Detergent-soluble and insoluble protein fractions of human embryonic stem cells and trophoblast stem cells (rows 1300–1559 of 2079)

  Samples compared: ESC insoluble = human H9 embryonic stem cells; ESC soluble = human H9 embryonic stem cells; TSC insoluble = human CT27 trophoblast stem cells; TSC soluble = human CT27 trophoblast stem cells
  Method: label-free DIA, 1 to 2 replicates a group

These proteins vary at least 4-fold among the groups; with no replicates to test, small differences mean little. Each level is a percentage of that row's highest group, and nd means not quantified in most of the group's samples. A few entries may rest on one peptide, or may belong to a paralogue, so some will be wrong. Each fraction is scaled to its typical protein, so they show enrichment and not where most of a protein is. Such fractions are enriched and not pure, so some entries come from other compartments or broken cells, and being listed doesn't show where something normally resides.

LSS: ESC insoluble = 23, ESC soluble = 72, TSC insoluble = 29, TSC soluble = 100; SPECC1: ESC insoluble = 70, ESC soluble = 16, TSC insoluble = 100, TSC soluble = 48; DHX8: ESC insoluble = 78, ESC soluble = 6, TSC insoluble = 100, TSC soluble = 6; SLC4A2: ESC insoluble = 12, ESC soluble = 29, TSC insoluble = 34, TSC soluble = 100; ISG20L2: ESC insoluble = 100, ESC soluble = 13, TSC insoluble = 86, TSC soluble = 19; RCOR1: ESC insoluble = 23, ESC soluble = 19, TSC insoluble = 95, TSC soluble = 100; DNASE2: ESC insoluble = 17, ESC soluble = 59, TSC insoluble = 18, TSC soluble = 100; PIK3C2A: ESC insoluble = 39, ESC soluble = 21, TSC insoluble = 100, TSC soluble = 19; TPRN: ESC insoluble = 83, ESC soluble = 6, TSC insoluble = 100, TSC soluble = 8; DPM1: ESC insoluble = 46, ESC soluble = 100, TSC insoluble = 18, TSC soluble = 79; KIF23: ESC insoluble = 48, ESC soluble = 18, TSC insoluble = 100, TSC soluble = 16; HDAC1: ESC insoluble = 10, ESC soluble = 39, TSC insoluble = 15, TSC soluble = 100.
EEF1E1: ESC insoluble = 47, ESC soluble = 100, TSC insoluble = 21, TSC soluble = 75; NCLN: ESC insoluble = 22, ESC soluble = 91, TSC insoluble = 20, TSC soluble = 100; SLC7A2: ESC insoluble = 3, ESC soluble = 39, TSC insoluble = 28, TSC soluble = 100; MAFF: ESC insoluble = 38, ESC soluble = nd, TSC insoluble = 100, TSC soluble = 3; WDR12: ESC insoluble = 87, ESC soluble = 38, TSC insoluble = 100, TSC soluble = 19; VKORC1: ESC insoluble = 26, ESC soluble = 63, TSC insoluble = 20, TSC soluble = 100; KYAT3: ESC insoluble = 39, ESC soluble = 69, TSC insoluble = 19, TSC soluble = 100; TBRG4: ESC insoluble = 28, ESC soluble = 100, TSC insoluble = 22, TSC soluble = 81; KIF4A: ESC insoluble = 87, ESC soluble = 25, TSC insoluble = 100, TSC soluble = 18; ERMP1: ESC insoluble = 10, ESC soluble = 23, TSC insoluble = 31, TSC soluble = 100; DPP4: ESC insoluble = nd, ESC soluble = nd, TSC insoluble = 17, TSC soluble = 100; NCSTN: ESC insoluble = 17, ESC soluble = 95, TSC insoluble = 25, TSC soluble = 100.
STX3: ESC insoluble = nd, ESC soluble = 10, TSC insoluble = 9, TSC soluble = 100; C6orf132: ESC insoluble = 21, ESC soluble = 21, TSC insoluble = 100, TSC soluble = 80; RPAP3: ESC insoluble = 100, ESC soluble = 32, TSC insoluble = 8, TSC soluble = 21; VKORC1L1: ESC insoluble = 16, ESC soluble = 67, TSC insoluble = 28, TSC soluble = 100; FTL: ESC insoluble = 60, ESC soluble = 96, TSC insoluble = 14, TSC soluble = 100; BLVRB: ESC insoluble = 21, ESC soluble = 100, TSC insoluble = nd, TSC soluble = 70; S100A16: ESC insoluble = nd, ESC soluble = 6, TSC insoluble = 59, TSC soluble = 100; VPS29: ESC insoluble = 9, ESC soluble = 71, TSC insoluble = 8, TSC soluble = 100; VMA21: ESC insoluble = 6, ESC soluble = 85, TSC insoluble = 9, TSC soluble = 100; L1CAM: ESC insoluble = nd, ESC soluble = 22, TSC insoluble = 19, TSC soluble = 100; USP11: ESC insoluble = 35, ESC soluble = 100, TSC insoluble = nd, TSC soluble = 4; SCARB2: ESC insoluble = 6, ESC soluble = 39, TSC insoluble = 12, TSC soluble = 100.
PSMB4: ESC insoluble = 17, ESC soluble = 100, TSC insoluble = 14, TSC soluble = 86; C1orf52: ESC insoluble = 51, ESC soluble = 18, TSC insoluble = 100, TSC soluble = 27; PDCD2: ESC insoluble = 100, ESC soluble = 75, TSC insoluble = nd, TSC soluble = 13; PSMD8: ESC insoluble = 27, ESC soluble = 100, TSC insoluble = 23, TSC soluble = 67; CTSV: ESC insoluble = 100, ESC soluble = 39, TSC insoluble = 61, TSC soluble = 25; BST1: ESC insoluble = nd, ESC soluble = <1, TSC insoluble = 100, TSC soluble = 4; LYPLA1: ESC insoluble = 28, ESC soluble = 100, TSC insoluble = 17, TSC soluble = 96; MYO5B: ESC insoluble = 15, ESC soluble = nd, TSC insoluble = 100, TSC soluble = 18; TOR1AIP2: ESC insoluble = 9, ESC soluble = 29, TSC insoluble = 23, TSC soluble = 100; ZMYM3: ESC insoluble = 100, ESC soluble = 19, TSC insoluble = 54, TSC soluble = 8; CSNK1D: ESC insoluble = 50, ESC soluble = 17, TSC insoluble = 100, TSC soluble = 13; PAK2: ESC insoluble = 46, ESC soluble = 100, TSC insoluble = 22, TSC soluble = 58.
ARHGDIB: ESC insoluble = nd, ESC soluble = nd, TSC insoluble = 17, TSC soluble = 100; PSMB3: ESC insoluble = 2, ESC soluble = 53, TSC insoluble = nd, TSC soluble = 100; G6PC3: ESC insoluble = 32, ESC soluble = 100, TSC insoluble = nd, TSC soluble = 19; CSTB: ESC insoluble = 13, ESC soluble = 100, TSC insoluble = nd, TSC soluble = 63; BAG3: ESC insoluble = 14, ESC soluble = 22, TSC insoluble = 100, TSC soluble = 70; POFUT1: ESC insoluble = 13, ESC soluble = 45, TSC insoluble = 39, TSC soluble = 100; PPM1B: ESC insoluble = 76, ESC soluble = 100, TSC insoluble = 10, TSC soluble = 31; PAXBP1: ESC insoluble = 72, ESC soluble = 10, TSC insoluble = 100, TSC soluble = 17; AK3: ESC insoluble = 19, ESC soluble = 69, TSC insoluble = 15, TSC soluble = 100; AP2A2: ESC insoluble = 20, ESC soluble = 33, TSC insoluble = 100, TSC soluble = 40; TMEM201: ESC insoluble = 90, ESC soluble = 7, TSC insoluble = 100, TSC soluble = 11; CASP3: ESC insoluble = 30, ESC soluble = 100, TSC insoluble = nd, TSC soluble = 18.
SPOUT1: ESC insoluble = 75, ESC soluble = 15, TSC insoluble = 100, TSC soluble = 12; STX8: ESC insoluble = 10, ESC soluble = 26, TSC insoluble = 34, TSC soluble = 100; DDX19A: ESC insoluble = 70, ESC soluble = 100, TSC insoluble = 14, TSC soluble = 47; TRMT10C: ESC insoluble = 32, ESC soluble = 84, TSC insoluble = 23, TSC soluble = 100; MFSD10: ESC insoluble = 4, ESC soluble = 50, TSC insoluble = 7, TSC soluble = 100; CCDC71: ESC insoluble = 100, ESC soluble = 5, TSC insoluble = 27, TSC soluble = 2; UTP4: ESC insoluble = 74, ESC soluble = 22, TSC insoluble = 100, TSC soluble = 13; SORD: ESC insoluble = 27, ESC soluble = 100, TSC insoluble = nd, TSC soluble = 20; PRP4K: ESC insoluble = 75, ESC soluble = 20, TSC insoluble = 100, TSC soluble = 37; SUN2: ESC insoluble = 11, ESC soluble = 5, TSC insoluble = 100, TSC soluble = 67; LEO1: ESC insoluble = 27, ESC soluble = 45, TSC insoluble = 14, TSC soluble = 100; CERS2: ESC insoluble = 46, ESC soluble = 75, TSC insoluble = 14, TSC soluble = 100.
METTL26: ESC insoluble = 100, ESC soluble = 39, TSC insoluble = nd, TSC soluble = 7; SHTN1: ESC insoluble = 11, ESC soluble = 14, TSC insoluble = 53, TSC soluble = 100; SMIM20: ESC insoluble = 5, ESC soluble = 40, TSC insoluble = 25, TSC soluble = 100; ENO2: ESC insoluble = 24, ESC soluble = 100, TSC insoluble = nd, TSC soluble = 11; UBP1: ESC insoluble = 100, ESC soluble = 10, TSC insoluble = 59, TSC soluble = 5; GSPT2: ESC insoluble = 17, ESC soluble = 100, TSC insoluble = nd, TSC soluble = 32; WASF2: ESC insoluble = 23, ESC soluble = 35, TSC insoluble = 53, TSC soluble = 100; THYN1: ESC insoluble = 100, ESC soluble = 54, TSC insoluble = 28, TSC soluble = 15; ETV6: ESC insoluble = 100, ESC soluble = 23, TSC insoluble = 23, TSC soluble = nd; ZNF219: ESC insoluble = 100, ESC soluble = 4, TSC insoluble = 3, TSC soluble = 2; SERPINB9: ESC insoluble = 17, ESC soluble = 100, TSC insoluble = nd, TSC soluble = 28; PIP5K1A: ESC insoluble = 42, ESC soluble = 23, TSC insoluble = 100, TSC soluble = 35.
ACOX1: ESC insoluble = 21, ESC soluble = 40, TSC insoluble = 27, TSC soluble = 100; HPCAL1: ESC insoluble = 2, ESC soluble = 8, TSC insoluble = 34, TSC soluble = 100; GCN1: ESC insoluble = 80, ESC soluble = 100, TSC insoluble = 21, TSC soluble = 64; FOXK1: ESC insoluble = 48, ESC soluble = 17, TSC insoluble = 100, TSC soluble = 43; CCDC174: ESC insoluble = 26, ESC soluble = 6, TSC insoluble = 100, TSC soluble = nd; PHF14: ESC insoluble = 100, ESC soluble = 5, TSC insoluble = 96, TSC soluble = nd; HCCS: ESC insoluble = 29, ESC soluble = 71, TSC insoluble = 25, TSC soluble = 100; PVR: ESC insoluble = 2, ESC soluble = 10, TSC insoluble = 19, TSC soluble = 100; MRPL39: ESC insoluble = 44, ESC soluble = 81, TSC insoluble = 22, TSC soluble = 100; ARRB1: ESC insoluble = 9, ESC soluble = 4, TSC insoluble = 84, TSC soluble = 100; SCCPDH: ESC insoluble = 12, ESC soluble = 37, TSC insoluble = 13, TSC soluble = 100; TMX3: ESC insoluble = 13, ESC soluble = 28, TSC insoluble = 24, TSC soluble = 100.
NLE1: ESC insoluble = 100, ESC soluble = 39, TSC insoluble = 90, TSC soluble = 23; AAK1: ESC insoluble = 34, ESC soluble = 18, TSC insoluble = 100, TSC soluble = 73; AFG2B: ESC insoluble = 71, ESC soluble = 8, TSC insoluble = 100, TSC soluble = 10; IDE: ESC insoluble = 7, ESC soluble = 67, TSC insoluble = nd, TSC soluble = 100; RING1: ESC insoluble = 50, ESC soluble = 8, TSC insoluble = 100, TSC soluble = 15; RRM2: ESC insoluble = 33, ESC soluble = 100, TSC insoluble = nd, TSC soluble = 14; RABAC1: ESC insoluble = 16, ESC soluble = 52, TSC insoluble = 14, TSC soluble = 100; CPD: ESC insoluble = 7, ESC soluble = 44, TSC insoluble = 12, TSC soluble = 100; VGF: ESC insoluble = 100, ESC soluble = 12, TSC insoluble = nd, TSC soluble = 9; KIF20A: ESC insoluble = 100, ESC soluble = 10, TSC insoluble = 44, TSC soluble = 20; NR2F6: ESC insoluble = 19, ESC soluble = 22, TSC insoluble = 100, TSC soluble = 26; HEXA: ESC insoluble = 13, ESC soluble = 56, TSC insoluble = 29, TSC soluble = 100.
METTL16: ESC insoluble = 6, ESC soluble = 100, TSC insoluble = nd, TSC soluble = 3; TCF20: ESC insoluble = 100, ESC soluble = 16, TSC insoluble = 92, TSC soluble = 26; PRMT5: ESC insoluble = 66, ESC soluble = 100, TSC insoluble = 24, TSC soluble = 90; TMT1A: ESC insoluble = 14, ESC soluble = 100, TSC insoluble = 10, TSC soluble = 62; STXBP2: ESC insoluble = 16, ESC soluble = 34, TSC insoluble = 26, TSC soluble = 100; UBQLN2: ESC insoluble = 38, ESC soluble = 100, TSC insoluble = 19, TSC soluble = 60; MLLT11: ESC insoluble = 100, ESC soluble = 58, TSC insoluble = 23, TSC soluble = 10; TCIRG1: ESC insoluble = nd, ESC soluble = nd, TSC insoluble = 100, TSC soluble = 18; TAF4: ESC insoluble = 33, ESC soluble = 11, TSC insoluble = 100, TSC soluble = 17; TFIP11: ESC insoluble = 75, ESC soluble = 19, TSC insoluble = 100, TSC soluble = 22; TIMM22: ESC insoluble = 5, ESC soluble = 35, TSC insoluble = 14, TSC soluble = 100; MAT2B: ESC insoluble = 54, ESC soluble = 100, TSC insoluble = nd, TSC soluble = 13.
LDLR: ESC insoluble = 15, ESC soluble = 27, TSC insoluble = 51, TSC soluble = 100; SLC31A1: ESC insoluble = 11, ESC soluble = 53, TSC insoluble = 22, TSC soluble = 100; MSI2: ESC insoluble = 30, ESC soluble = 24, TSC insoluble = 91, TSC soluble = 100; YIPF5: ESC insoluble = 17, ESC soluble = 25, TSC insoluble = 29, TSC soluble = 100; EPB41L5: ESC insoluble = 33, ESC soluble = 13, TSC insoluble = 100, TSC soluble = 45; IPO4: ESC insoluble = 78, ESC soluble = 100, TSC insoluble = 15, TSC soluble = 37; ATAD1: ESC insoluble = 18, ESC soluble = 38, TSC insoluble = 100, TSC soluble = 56; OSTF1: ESC insoluble = 30, ESC soluble = 25, TSC insoluble = 51, TSC soluble = 100; ZCCHC9: ESC insoluble = 92, ESC soluble = 6, TSC insoluble = 100, TSC soluble = 7; VRK3: ESC insoluble = 41, ESC soluble = 4, TSC insoluble = 100, TSC soluble = 13; AFF4: ESC insoluble = 46, ESC soluble = 9, TSC insoluble = 100, TSC soluble = 40; TFCP2: ESC insoluble = 100, ESC soluble = 17, TSC insoluble = 56, TSC soluble = 6.
UBE2E3: ESC insoluble = 45, ESC soluble = 100, TSC insoluble = 13, TSC soluble = 39; CBX2: ESC insoluble = 100, ESC soluble = 17, TSC insoluble = 34, TSC soluble = 4; CARS1: ESC insoluble = 24, ESC soluble = 50, TSC insoluble = 59, TSC soluble = 100; HLA-C: ESC insoluble = 86, ESC soluble = 93, TSC insoluble = 15, TSC soluble = 100; BIRC5: ESC insoluble = 100, ESC soluble = nd, TSC insoluble = 27, TSC soluble = 12; CHMP2B: ESC insoluble = 100, ESC soluble = 54, TSC insoluble = 66, TSC soluble = 21; NUCKS1: ESC insoluble = 100, ESC soluble = 17, TSC insoluble = 41, TSC soluble = 1; THOC6: ESC insoluble = 24, ESC soluble = 60, TSC insoluble = 100, TSC soluble = 76; NMD3: ESC insoluble = 100, ESC soluble = 86, TSC insoluble = 22, TSC soluble = 45; DOCK9: ESC insoluble = nd, ESC soluble = 4, TSC insoluble = 100, TSC soluble = 83; COPS8: ESC insoluble = 51, ESC soluble = 100, TSC insoluble = 20, TSC soluble = 92; ZNF346: ESC insoluble = 44, ESC soluble = 7, TSC insoluble = 100, TSC soluble = 8.
MCAM: ESC insoluble = nd, ESC soluble = 27, TSC insoluble = 14, TSC soluble = 100; HIRA: ESC insoluble = 97, ESC soluble = 3, TSC insoluble = 100, TSC soluble = 4; SCAMP1: ESC insoluble = 8, ESC soluble = 54, TSC insoluble = 19, TSC soluble = 100; GNAQ: ESC insoluble = 20, ESC soluble = 51, TSC insoluble = 16, TSC soluble = 100; ABLIM1: ESC insoluble = 31, ESC soluble = 6, TSC insoluble = 100, TSC soluble = 29; KIDINS220: ESC insoluble = 18, ESC soluble = 19, TSC insoluble = 100, TSC soluble = 30; PIMREG: ESC insoluble = 100, ESC soluble = 14, TSC insoluble = nd, TSC soluble = nd; GNAI1: ESC insoluble = 4, ESC soluble = 17, TSC insoluble = 21, TSC soluble = 100; AKAP17A: ESC insoluble = 65, ESC soluble = 15, TSC insoluble = 100, TSC soluble = 13; NDUFB2: ESC insoluble = 19, ESC soluble = 47, TSC insoluble = 100, TSC soluble = 35; ADGRE5: ESC insoluble = nd, ESC soluble = nd, TSC insoluble = 20, TSC soluble = 100; NTPCR: ESC insoluble = 100, ESC soluble = 42, TSC insoluble = 35, TSC soluble = 25.
USP5: ESC insoluble = 48, ESC soluble = 100, TSC insoluble = 23, TSC soluble = 50; FTH1: ESC insoluble = 24, ESC soluble = 100, TSC insoluble = 25, TSC soluble = 63; MRPS15: ESC insoluble = 18, ESC soluble = 34, TSC insoluble = 11, TSC soluble = 100; SPINDOC: ESC insoluble = 100, ESC soluble = 15, TSC insoluble = 27, TSC soluble = 3; PAWR: ESC insoluble = 100, ESC soluble = 93, TSC insoluble = 62, TSC soluble = 25; GOLM1: ESC insoluble = 24, ESC soluble = 98, TSC insoluble = 11, TSC soluble = 100; TM9SF4: ESC insoluble = 21, ESC soluble = 58, TSC insoluble = 45, TSC soluble = 100; ZNF512B: ESC insoluble = 74, ESC soluble = 11, TSC insoluble = 100, TSC soluble = 10; FAM83F: ESC insoluble = 57, ESC soluble = 7, TSC insoluble = 100, TSC soluble = 11; LMO7: ESC insoluble = 41, ESC soluble = 5, TSC insoluble = 100, TSC soluble = 7; PDHX: ESC insoluble = 41, ESC soluble = 56, TSC insoluble = 20, TSC soluble = 100; TSNAX: ESC insoluble = 3, ESC soluble = 100, TSC insoluble = nd, TSC soluble = 11.
AARSD1: ESC insoluble = 97, ESC soluble = 100, TSC insoluble = 18, TSC soluble = 52; ADAM15: ESC insoluble = 4, ESC soluble = 7, TSC insoluble = 30, TSC soluble = 100; ZNF148: ESC insoluble = 23, ESC soluble = 17, TSC insoluble = 100, TSC soluble = 13; GGCT: ESC insoluble = 22, ESC soluble = 100, TSC insoluble = nd, TSC soluble = 52; KHDRBS3: ESC insoluble = 82, ESC soluble = 23, TSC insoluble = 100, TSC soluble = 37; PAK1: ESC insoluble = 44, ESC soluble = 100, TSC insoluble = 4, TSC soluble = 24; ALG5: ESC insoluble = 23, ESC soluble = 37, TSC insoluble = 16, TSC soluble = 100; C9orf78: ESC insoluble = 67, ESC soluble = 23, TSC insoluble = 100, TSC soluble = 27; NFYC: ESC insoluble = 100, ESC soluble = 24, TSC insoluble = 49, TSC soluble = 12; RAP2B: ESC insoluble = 9, ESC soluble = 47, TSC insoluble = 13, TSC soluble = 100; ISCA2: ESC insoluble = 26, ESC soluble = 61, TSC insoluble = 18, TSC soluble = 100; CTPS2: ESC insoluble = 73, ESC soluble = 100, TSC insoluble = nd, TSC soluble = 15.
LSM14B: ESC insoluble = 100, ESC soluble = 58, TSC insoluble = 17, TSC soluble = 13; GSTO1: ESC insoluble = 17, ESC soluble = 96, TSC insoluble = 16, TSC soluble = 100; NAPA: ESC insoluble = 13, ESC soluble = 87, TSC insoluble = 16, TSC soluble = 100; NSD1: ESC insoluble = 100, ESC soluble = 18, TSC insoluble = 50, TSC soluble = 23; CAPN1: ESC insoluble = 53, ESC soluble = 100, TSC insoluble = 17, TSC soluble = 46; CPAP: ESC insoluble = 18, ESC soluble = 44, TSC insoluble = 23, TSC soluble = 100; ELOC: ESC insoluble = 46, ESC soluble = 100, TSC insoluble = 13, TSC soluble = 81; TPP1: ESC insoluble = 24, ESC soluble = 48, TSC insoluble = 30, TSC soluble = 100; BCAT2: ESC insoluble = nd, ESC soluble = 29, TSC insoluble = 20, TSC soluble = 100; MAGED2: ESC insoluble = 90, ESC soluble = 100, TSC insoluble = 8, TSC soluble = 34; UBE2K: ESC insoluble = 10, ESC soluble = 100, TSC insoluble = nd, TSC soluble = 46; TOMM5: ESC insoluble = 21, ESC soluble = 73, TSC insoluble = 70, TSC soluble = 100.
EED: ESC insoluble = 35, ESC soluble = 17, TSC insoluble = 100, TSC soluble = 17; ATXN10: ESC insoluble = 34, ESC soluble = 100, TSC insoluble = 11, TSC soluble = 43; RALB: ESC insoluble = nd, ESC soluble = 4, TSC insoluble = 32, TSC soluble = 100; RNF185: ESC insoluble = 42, ESC soluble = 23, TSC insoluble = 76, TSC soluble = 100; CDIPT: ESC insoluble = 13, ESC soluble = 67, TSC insoluble = 17, TSC soluble = 100; SUMF2: ESC insoluble = 28, ESC soluble = 35, TSC insoluble = 23, TSC soluble = 100; CASP6: ESC insoluble = 52, ESC soluble = 100, TSC insoluble = nd, TSC soluble = 24; TRIM27: ESC insoluble = 31, ESC soluble = 17, TSC insoluble = 100, TSC soluble = 8; CNOT1: ESC insoluble = 61, ESC soluble = 100, TSC insoluble = 25, TSC soluble = 57; MTNAP1: ESC insoluble = 63, ESC soluble = nd, TSC insoluble = 100, TSC soluble = 13; STX5: ESC insoluble = 100, ESC soluble = 19, TSC insoluble = nd, TSC soluble = 44; SFSWAP: ESC insoluble = 100, ESC soluble = 11, TSC insoluble = 96, TSC soluble = 23.
SORBS2: ESC insoluble = 100, ESC soluble = 12, TSC insoluble = 69, TSC soluble = 6; MOV10: ESC insoluble = 100, ESC soluble = 20, TSC insoluble = 33, TSC soluble = 21; XPNPEP1: ESC insoluble = 51, ESC soluble = 77, TSC insoluble = 23, TSC soluble = 100; CLPB: ESC insoluble = 15, ESC soluble = 22, TSC insoluble = 56, TSC soluble = 100; QSOX1: ESC insoluble = 4, ESC soluble = 3, TSC insoluble = 38, TSC soluble = 100; PPHLN1: ESC insoluble = 84, ESC soluble = 13, TSC insoluble = 100, TSC soluble = 23; CCDC59: ESC insoluble = 100, ESC soluble = 15, TSC insoluble = 70, TSC soluble = 12; GOT1: ESC insoluble = 31, ESC soluble = 100, TSC insoluble = 23, TSC soluble = 95; C19orf47: ESC insoluble = 19, ESC soluble = 2, TSC insoluble = 100, TSC soluble = 6; GNPDA1: ESC insoluble = 12, ESC soluble = 100, TSC insoluble = nd, TSC soluble = 19; HTRA2: ESC insoluble = nd, ESC soluble = 14, TSC insoluble = 58, TSC soluble = 100; FADS1: ESC insoluble = 52, ESC soluble = 100, TSC insoluble = 15, TSC soluble = 66.
SLC9A1: ESC insoluble = 10, ESC soluble = 13, TSC insoluble = 48, TSC soluble = 100; SLC12A9: ESC insoluble = 31, ESC soluble = 19, TSC insoluble = 36, TSC soluble = 100; NDUFB6: ESC insoluble = 13, ESC soluble = 37, TSC insoluble = 64, TSC soluble = 100; RRM1: ESC insoluble = 25, ESC soluble = 100, TSC insoluble = nd, TSC soluble = 32; CEBPD: ESC insoluble = nd, ESC soluble = nd, TSC insoluble = 100, TSC soluble = 14; DLGAP5: ESC insoluble = 100, ESC soluble = 47, TSC insoluble = 25, TSC soluble = 16; MECP2: ESC insoluble = 100, ESC soluble = 12, TSC insoluble = 45, TSC soluble = 33; BANP: ESC insoluble = 65, ESC soluble = 7, TSC insoluble = 100, TSC soluble = 21; EXOC2: ESC insoluble = 20, ESC soluble = 79, TSC insoluble = 3, TSC soluble = 100; PRKRA: ESC insoluble = 100, ESC soluble = 33, TSC insoluble = 52, TSC soluble = 10; CXADR: ESC insoluble = 40, ESC soluble = 100, TSC insoluble = 19, TSC soluble = 53; CWF19L2: ESC insoluble = 87, ESC soluble = 36, TSC insoluble = 100, TSC soluble = 25.
BCL2L1: ESC insoluble = 12, ESC soluble = 23, TSC insoluble = 20, TSC soluble = 100; UCHL3: ESC insoluble = 63, ESC soluble = 100, TSC insoluble = 20, TSC soluble = 74; TRPT1: ESC insoluble = 100, ESC soluble = 14, TSC insoluble = 29, TSC soluble = 3; IFI30: ESC insoluble = 6, ESC soluble = 12, TSC insoluble = 43, TSC soluble = 100; OXCT1: ESC insoluble = 27, ESC soluble = 100, TSC insoluble = nd, TSC soluble = 18; GDI1: ESC insoluble = 19, ESC soluble = 100, TSC insoluble = nd, TSC soluble = 56; CD320: ESC insoluble = 49, ESC soluble = 73, TSC insoluble = 24, TSC soluble = 100; DYNC1LI2: ESC insoluble = 16, ESC soluble = 61, TSC insoluble = 21, TSC soluble = 100; TTK: ESC insoluble = 71, ESC soluble = 100, TSC insoluble = 17, TSC soluble = 10; RNF13: ESC insoluble = 11, ESC soluble = 34, TSC insoluble = 34, TSC soluble = 100; ZFPL1: ESC insoluble = 18, ESC soluble = 41, TSC insoluble = 40, TSC soluble = 100; PEG10: ESC insoluble = 8, ESC soluble = 25, TSC insoluble = 74, TSC soluble = 100.
EHD2: ESC insoluble = 20, ESC soluble = 26, TSC insoluble = 48, TSC soluble = 100; L3MBTL3: ESC insoluble = 100, ESC soluble = 3, TSC insoluble = 67, TSC soluble = 21; MYO1E: ESC insoluble = 94, ESC soluble = 26, TSC insoluble = 100, TSC soluble = 9; COPS2: ESC insoluble = 15, ESC soluble = 100, TSC insoluble = nd, TSC soluble = 46; TPP2: ESC insoluble = 33, ESC soluble = 100, TSC insoluble = 3, TSC soluble = 90; MTR: ESC insoluble = nd, ESC soluble = 100, TSC insoluble = nd, TSC soluble = 2; JADE1: ESC insoluble = 100, ESC soluble = 22, TSC insoluble = 62, TSC soluble = nd; SH3BGRL2: ESC insoluble = 16, ESC soluble = 15, TSC insoluble = 100, TSC soluble = 37; TIMELESS: ESC insoluble = 100, ESC soluble = 39, TSC insoluble = 29, TSC soluble = 8; SAMD1: ESC insoluble = 100, ESC soluble = 9, TSC insoluble = 69, TSC soluble = 14; GSR: ESC insoluble = 17, ESC soluble = 100, TSC insoluble = 47, TSC soluble = 75; HTATIP2: ESC insoluble = nd, ESC soluble = 25, TSC insoluble = 19, TSC soluble = 100.
ECHDC3: ESC insoluble = 18, ESC soluble = 14, TSC insoluble = 42, TSC soluble = 100; NFAT5: ESC insoluble = 19, ESC soluble = nd, TSC insoluble = 100, TSC soluble = 15; POLG2: ESC insoluble = 47, ESC soluble = 12, TSC insoluble = 100, TSC soluble = 15; CACTIN: ESC insoluble = 65, ESC soluble = 11, TSC insoluble = 100, TSC soluble = 20; RBM38: ESC insoluble = 100, ESC soluble = 32, TSC insoluble = 76, TSC soluble = 20; ZFY/ZFX: ESC insoluble = 47, ESC soluble = 3, TSC insoluble = 100, TSC soluble = nd; RNF138: ESC insoluble = 100, ESC soluble = 42, TSC insoluble = 26, TSC soluble = 9; DMAP1: ESC insoluble = 87, ESC soluble = 23, TSC insoluble = 100, TSC soluble = 17.